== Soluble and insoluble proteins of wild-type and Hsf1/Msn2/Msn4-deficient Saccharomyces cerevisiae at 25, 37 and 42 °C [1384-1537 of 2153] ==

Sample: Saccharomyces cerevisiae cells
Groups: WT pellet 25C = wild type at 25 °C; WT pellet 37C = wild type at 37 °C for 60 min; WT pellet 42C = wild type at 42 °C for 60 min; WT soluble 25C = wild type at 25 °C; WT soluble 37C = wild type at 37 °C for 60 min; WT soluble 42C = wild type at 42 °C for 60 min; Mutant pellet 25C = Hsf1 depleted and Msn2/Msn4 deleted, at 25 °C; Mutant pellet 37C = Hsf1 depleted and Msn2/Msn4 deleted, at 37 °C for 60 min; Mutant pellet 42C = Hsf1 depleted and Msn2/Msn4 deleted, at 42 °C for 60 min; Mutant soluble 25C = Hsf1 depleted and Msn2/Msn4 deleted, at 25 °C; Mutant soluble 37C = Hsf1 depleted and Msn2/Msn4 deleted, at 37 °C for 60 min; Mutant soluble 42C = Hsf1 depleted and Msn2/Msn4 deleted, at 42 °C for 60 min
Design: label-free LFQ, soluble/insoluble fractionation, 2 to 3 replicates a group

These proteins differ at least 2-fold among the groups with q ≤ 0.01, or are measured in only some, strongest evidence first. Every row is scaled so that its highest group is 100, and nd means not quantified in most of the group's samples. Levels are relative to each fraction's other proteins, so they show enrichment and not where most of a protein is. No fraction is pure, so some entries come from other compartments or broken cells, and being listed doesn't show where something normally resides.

gene name,protein name,WT pellet 25C,WT pellet 37C,WT pellet 42C,WT soluble 25C,WT soluble 37C,WT soluble 42C,Mutant pellet 25C,Mutant pellet 37C,Mutant pellet 42C,Mutant soluble 25C,Mutant soluble 37C,Mutant soluble 42C
BUD20,Bud site selection protein 20,76,55,33,51,22,24,100,29,23,45,20,21
RHB1,GTP-binding protein RHB1,15,nd,35,67,53,49,15,28,60,100,54,nd
CTR9,RNA polymerase-associated protein CTR9,94,57,78,60,62,40,72,65,100,43,62,16
TWF1,Twinfilin-1,23,30,32,47,54,53,21,42,27,54,100,74
MIS1,"C-1-tetrahydrofolate synthase, mitochondrial",100,90,80,53,42,54,86,57,60,52,41,45
PIH1,Protein interacting with Hsp90 1,27,28,31,46,100,35,15,23,43,61,43,11
HBS1,Elongation factor 1 alpha-like protein,37,31,22,62,61,68,34,47,42,74,74,100
PSP2,Protein PSP2,78,96,63,64,78,62,93,63,100,60,89,20
TKL2,Transketolase 2,31,30,100,25,31,26,32,21,31,36,36,36
APE4,Aspartyl aminopeptidase 4,28,36,29,84,99,86,34,45,42,92,91,100
AMS1,Alpha-mannosidase,nd,nd,nd,nd,12,nd,nd,100,nd,nd,nd,nd
PBP4,Protein PBP4,74,100,52,28,24,39,74,65,40,38,44,35
NUP145,Nucleoporin NUP145,86,100,82,42,26,30,98,67,85,40,37,56
LNP1,Endoplasmic reticulum junction formation protein lunapark,100,59,86,nd,nd,nd,71,73,55,nd,16,nd
NOB1,20S-pre-rRNA D-site endonuclease NOB1,89,67,100,42,23,30,79,33,71,44,38,nd
SAS10,Something about silencing protein 10,94,100,46,47,29,49,83,54,27,49,45,48
PCT1,Choline-phosphate cytidylyltransferase,100,49,62,25,37,25,97,48,49,17,16,nd
DBP10,ATP-dependent RNA helicase DBP10,100,74,86,72,31,48,89,65,66,40,28,25
MLC2,Myosin light chain 2,nd,nd,nd,64,39,46,nd,17,22,65,100,85
SRL2,Protein SRL2,nd,nd,41,8,10,nd,nd,50,100,10,nd,nd
ACL4,Assembly chaperone of RPL4,41,28,100,70,67,42,49,61,67,80,35,nd
ARP8,Actin-like protein ARP8,33,nd,28,89,74,96,22,61,nd,100,84,57
CAP1,F-actin-capping protein subunit alpha,39,31,33,80,95,100,30,62,47,92,85,94
HAT2,Histone acetyltransferase type B subunit 2,17,15,nd,81,65,59,nd,38,29,73,84,100
HIS4,Histidine biosynthesis trifunctional protein,46,24,50,77,75,70,23,73,32,67,100,64
PRP42,U1 small nuclear ribonucleoprotein component PRP42,59,100,98,44,11,49,75,97,81,51,30,57
MRP51,Small ribosomal subunit protein bS1m,49,46,61,28,21,14,25,54,100,22,20,nd
NUT1,Mediator of RNA polymerase II transcription subunit 5,99,76,99,47,46,31,84,100,85,34,23,22
SLF1,Protein SLF1,58,100,54,31,29,19,68,67,68,31,18,32
EPS1,ER-retained PMA1-suppressing protein 1,88,100,38,nd,nd,nd,97,61,57,nd,nd,nd
COG4,Conserved oligomeric Golgi complex subunit 4,50,31,100,20,22,26,59,71,77,26,16,nd
SEG1,Eisosome protein SEG1,59,100,37,25,28,39,65,42,18,26,25,33
LSM7,LSM complex subunit LSM7,27,29,19,71,50,84,20,31,40,76,87,100
RPL34A/RPL34B,Large ribosomal subunit protein eL34A,92,92,53,46,17,54,100,59,33,39,41,40
IDH1,"Isocitrate dehydrogenase [NAD] subunit 1, mitochondrial",81,73,72,44,53,49,78,67,100,44,50,44
SAM35,Sorting assembly machinery 35 kDa subunit,87,100,70,nd,22,nd,90,55,35,nd,nd,nd
BMH2,Protein BMH2,34,33,59,65,62,95,27,30,34,75,100,84
QCR6,"Cytochrome b-c1 complex subunit 6, mitochondrial",100,60,48,37,11,16,63,52,55,40,23,25
THS1,"Threonine--tRNA ligase, cytoplasmic",57,37,70,90,92,100,54,60,75,90,90,83
DRN1,CWF19-like protein DRN1,25,36,34,79,73,65,28,23,34,100,70,60
RFC3,Replication factor C subunit 3,100,86,75,43,47,38,90,72,67,41,46,34
FCY2,Purine-cytosine permease FCY2,95,30,nd,nd,nd,nd,100,nd,25,nd,nd,nd
MGA2,Protein MGA2,34,55,43,nd,13,nd,70,100,87,22,30,nd
LSP1,Sphingolipid long chain base-responsive protein LSP1,68,100,97,82,84,87,38,40,50,47,59,42
DBF2,Cell cycle protein kinase DBF2,70,81,76,51,36,40,55,87,100,43,29,27
YER010C,4-hydroxy-4-methyl-2-oxoglutarate aldolase,nd,nd,100,40,43,45,11,19,10,49,47,54
VPS1,Vacuolar protein sorting-associated protein 1,74,72,88,41,48,40,88,99,100,52,50,45
WWM1,WW domain-containing protein WWM1,16,15,nd,52,62,50,16,31,nd,59,100,69
PEX11,Peroxisomal membrane protein PMP27,64,72,50,nd,nd,nd,100,39,27,nd,nd,nd
PTC5,"[Pyruvate dehydrogenase [acetyl-transferring]]-phosphatase 1, mitochondrial",71,76,36,100,77,81,85,45,16,96,86,52
STE23,A-factor-processing enzyme,20,25,47,100,79,30,26,49,84,78,61,nd
EAR1,Protein EAR1,100,nd,nd,38,24,nd,99,71,33,34,36,nd
LHS1,Heat shock protein 70 homolog LHS1,61,89,93,37,32,43,71,100,86,25,65,30
SML1,Ribonucleotide reductase inhibitor protein SML1,nd,nd,13,46,15,42,nd,18,12,43,100,49
MET5,Sulfite reductase [NADPH] subunit beta,19,nd,nd,39,44,53,30,33,100,56,70,69
RRT14,Regulator of rDNA transcription protein 14,22,32,17,74,33,61,29,29,nd,56,44,100
OSH2,Oxysterol-binding protein homolog 2,71,86,100,32,45,24,51,55,47,25,33,19
LOS1,Exportin-T,69,52,93,44,28,27,68,66,100,43,16,nd
FAR8,Factor arrest protein 8,53,100,39,59,13,51,88,56,43,58,96,47
HSU1,Homocysteine/cysteine synthase,nd,nd,11,26,25,27,nd,100,15,38,28,18
CCT4,T-complex protein 1 subunit delta,92,74,89,42,45,51,86,73,100,45,42,43
UTP9,U3 small nucleolar RNA-associated protein 9,100,80,73,40,36,35,94,59,51,34,39,33
RPL6A,Large ribosomal subunit protein eL6A,60,100,37,33,34,42,100,52,31,39,33,36
MSP1,Outer mitochondrial transmembrane helix translocase,56,57,28,10,nd,nd,49,100,27,nd,nd,nd
TMA16,Translation machinery-associated protein 16,81,47,50,78,36,31,100,30,48,72,36,37
ATG42,Vacuolar serine-type carboxypeptidase ATG42,68,63,41,27,63,100,72,27,23,14,52,24
YOS9,Protein OS-9 homolog,87,100,79,41,26,nd,95,92,53,30,nd,nd
SRM1,Guanine nucleotide exchange factor SRM1,54,46,29,100,44,75,54,35,27,52,50,64
NOP12,Nucleolar protein 12,90,83,53,52,40,45,100,46,41,50,41,35
RPA34,DNA-directed RNA polymerase I subunit RPA34,99,91,44,57,36,80,100,33,21,65,85,73
YSC84,Protein YSC84,45,88,nd,30,100,64,nd,39,nd,19,74,nd
UME1,Transcriptional regulatory protein UME1,23,21,26,56,61,64,25,29,20,79,83,100
COP1,Coatomer subunit alpha,63,61,91,40,55,35,68,89,100,46,36,38
NUP116,Nucleoporin NUP116/NSP116,74,80,73,31,19,39,100,58,48,31,26,52
RPL22A,Large ribosomal subunit protein eL22A,58,88,48,71,54,68,100,59,28,66,58,90
CDC9,DNA ligase 1,44,50,71,31,41,nd,54,66,100,31,26,nd
SPC2,Signal peptidase complex subunit 2,99,98,100,nd,nd,nd,83,76,41,nd,nd,nd
CMK1,Calcium/calmodulin-dependent protein kinase I,17,nd,nd,43,100,51,nd,nd,nd,24,40,44
ALG13,UDP-N-acetylglucosamine transferase subunit ALG13,25,43,43,17,100,nd,32,34,nd,19,nd,nd
RIO1,Serine/threonine-protein kinase RIO1,92,57,77,59,37,56,77,64,100,57,28,72
YMR310C,Putative methyltransferase YMR310C,100,44,56,36,21,17,95,51,33,28,22,nd
LYS2,L-2-aminoadipate reductase,53,13,57,78,68,82,61,48,74,86,100,95
NOP14,Nucleolar complex protein 14,94,81,86,49,41,37,100,62,53,37,37,34
RPS7B,Small ribosomal subunit protein eS7B,90,100,71,44,34,53,91,78,70,54,30,54
KES1,Oxysterol-binding protein homolog 4,52,38,64,100,89,64,51,54,70,94,91,85
PDS5,Sister chromatid cohesion protein PDS5,58,100,97,24,28,37,91,67,98,33,36,38
ELP4,Elongator complex protein 4,100,67,50,25,16,38,46,22,49,25,nd,14
RPO26,"DNA-directed RNA polymerases I, II, and III subunit RPABC2",14,nd,12,14,100,74,nd,10,10,19,44,66
MDH2,"Malate dehydrogenase, cytoplasmic",nd,22,46,12,15,100,27,34,40,20,51,81
GUS1,"Glutamate--tRNA ligase, cytoplasmic",60,39,68,89,86,93,62,52,74,89,100,91
UBX5,UBX domain-containing protein 5,nd,20,35,44,66,58,23,nd,nd,46,100,68
COX6,"Cytochrome c oxidase subunit 6, mitochondrial",71,48,54,52,64,60,40,25,48,70,66,100
NTA1,Protein N-terminal amidase,nd,nd,41,82,100,22,nd,40,48,74,43,nd
RPS5,Small ribosomal subunit protein uS7,50,100,38,36,28,39,65,40,29,35,33,43
GID8,GID complex subunit 8,24,33,63,30,32,nd,22,100,79,20,nd,nd
PUP2,Proteasome subunit alpha type-5,50,40,83,93,77,97,42,77,72,100,86,90
PRS5,Ribose-phosphate pyrophosphokinase 5,66,39,71,100,82,92,66,77,90,94,84,87
SRO9,RNA-binding protein SRO9,65,79,62,93,91,78,58,56,100,89,75,35
BUD22,Bud site selection protein 22,100,65,94,31,30,32,70,56,68,19,nd,nd
YPD1,Phosphorelay intermediate protein YPD1,31,10,34,100,47,28,28,16,26,66,92,12
RCK2,Serine/threonine-protein kinase RCK2,37,23,62,73,100,59,34,57,81,78,82,57
VPS33,Vacuolar protein sorting-associated protein 33,57,71,100,59,49,43,50,94,89,44,19,nd
TFB6,General transcription and DNA repair factor IIH subunit TFB6,nd,nd,nd,60,87,63,nd,15,nd,100,88,72
YLL032C,KH domain-containing protein YLL032C,89,93,58,24,nd,nd,81,62,100,20,nd,nd
RPS0B,Small ribosomal subunit protein uS2B,43,71,45,100,83,86,58,45,35,95,88,99
VAS1,"Valine--tRNA ligase, mitochondrial",66,36,67,98,92,99,63,61,77,93,92,100
ADE12,Adenylosuccinate synthetase,35,40,39,97,100,82,35,64,58,93,96,87
TIF3,Eukaryotic translation initiation factor 4B,62,42,40,66,81,100,64,37,44,82,95,92
LYS20,"Homocitrate synthase, cytosolic isozyme",47,16,28,100,46,39,30,45,28,46,38,42
RLI1,Translation initiation factor RLI1,100,79,74,53,42,60,95,76,69,48,43,42
SCP1,Transgelin,nd,nd,58,54,28,nd,nd,90,71,100,16,31
DST1,Transcription elongation factor S-II,58,67,38,69,49,66,85,58,29,70,100,77
BEM2,GTPase-activating protein BEM2/IPL2,59,56,45,20,22,13,59,78,100,24,14,18
ESS1,Peptidyl-prolyl cis-trans isomerase ESS1,49,46,31,79,74,81,77,32,34,98,100,72
MOB2,CBK1 kinase activator protein MOB2,73,99,85,nd,17,nd,66,100,96,nd,nd,nd
SYC1,Protein SYC1,29,nd,nd,43,nd,nd,28,100,57,nd,31,14
CHC1,Clathrin heavy chain,66,67,100,42,61,35,53,73,73,48,38,38
ECM32,Putative ATP-dependent RNA helicase ECM32,72,64,59,nd,nd,28,66,100,78,16,nd,nd
TMA46,Translation machinery-associated protein 46,76,90,35,48,32,38,100,53,27,34,38,33
RRP7,Ribosomal RNA-processing protein 7,83,87,62,41,15,33,100,97,76,40,25,29
SLA1,Actin cytoskeleton-regulatory complex protein SLA1,86,100,48,66,87,81,80,61,33,80,89,83
ACH1,Acetyl-CoA hydrolase,9,28,33,44,100,63,nd,nd,nd,22,25,28
YBR056W,Uncharacterized glycosyl hydrolase YBR056W,24,40,67,67,100,86,nd,91,54,48,48,57
POM33,Pore membrane protein of 33 kDa,46,100,95,nd,nd,nd,56,32,23,nd,nd,nd
MCT1,"Malonyl CoA-acyl carrier protein transacylase, mitochondrial",31,25,12,51,34,42,19,41,31,75,44,100
YKE2,Prefoldin subunit 6,39,12,nd,41,44,40,27,22,nd,35,71,100
ENP1,Essential nuclear protein 1,74,46,100,44,29,18,57,55,61,37,23,27
RPL17B,Large ribosomal subunit protein uL22B,100,86,34,22,17,44,78,48,51,21,21,33
ETR1,"Enoyl-[acyl-carrier-protein] reductase, mitochondrial",39,76,72,97,100,89,39,53,40,63,62,95
MRD1,Multiple RNA-binding domain-containing protein 1,100,83,78,74,50,48,82,45,60,53,47,19
RPS30B/RPS30A,Small ribosomal subunit protein eS30B,82,100,53,34,24,58,79,49,39,31,48,46
FMP27,"Protein FMP27, mitochondrial",75,72,36,nd,nd,nd,100,63,18,nd,nd,nd
AIM45,"Probable electron transfer flavoprotein subunit alpha, mitochondrial",45,39,47,70,71,76,45,54,53,77,100,88
HIS3,Imidazoleglycerol-phosphate dehydratase,59,31,42,76,64,100,60,31,40,78,87,83
SEC7,ADP-ribosylation factor guanine nucleotide-exchange factor SEC7,100,65,93,41,41,21,99,77,78,50,48,66
LOA1,Lysophosphatidic acid:oleoyl-CoA acyltransferase 1,100,82,64,nd,18,24,74,60,55,27,26,26
TIF4632,Eukaryotic initiation factor 4F subunit p130,81,100,34,53,36,44,68,40,36,32,41,39
CYC8,General transcriptional corepressor CYC8,48,16,70,93,89,84,44,69,96,92,98,100
ADD37,Alpha1-proteinase inhibitor-degradation deficient protein 37,nd,18,13,15,34,27,nd,24,21,13,100,45
MAS2,Mitochondrial-processing peptidase subunit alpha,19,28,61,72,93,60,18,38,83,100,74,58
SRP54,Signal recognition particle subunit SRP54,89,77,87,54,54,50,79,89,100,55,56,36
SEC24,Protein transport protein SEC24,79,67,67,44,47,47,67,100,59,42,40,42
EMG1,Ribosomal RNA small subunit methyltransferase NEP1,100,88,51,95,83,85,90,60,32,82,58,79
PRE4,Proteasome subunit beta type-7,22,45,51,69,100,69,31,63,81,86,67,98
GFD1,mRNA transport factor GFD1,37,42,18,41,41,41,42,36,24,40,63,100
RPN11,Ubiquitin carboxyl-terminal hydrolase RPN11,50,40,52,81,91,84,42,77,61,89,100,91
TRM10,tRNA (guanine(9)-N1)-methyltransferase,21,nd,nd,91,69,69,35,nd,19,90,93,100
ADE57,"Bifunctional purine biosynthetic protein ADE5,7",60,35,69,98,92,94,47,93,86,100,89,96
SEC14,SEC14 cytosolic factor,56,33,74,91,84,64,53,61,100,77,78,45
HSE1,Class E vacuolar protein-sorting machinery protein HSE1,25,37,49,60,89,59,15,37,59,80,100,69
ERG4,Delta(24(24(1)))-sterol reductase ERG4,61,66,38,nd,nd,nd,100,45,49,nd,nd,nd
COS3/COS2/COS4/…,Protein COS3,39,64,22,50,40,53,42,100,33,53,47,57
GFA1,Glutamine--fructose-6-phosphate aminotransferase [isomerizing],47,31,56,56,65,58,51,100,64,63,72,62
GIN4,Serine/threonine-protein kinase GIN4,88,100,85,37,60,47,94,82,66,41,40,44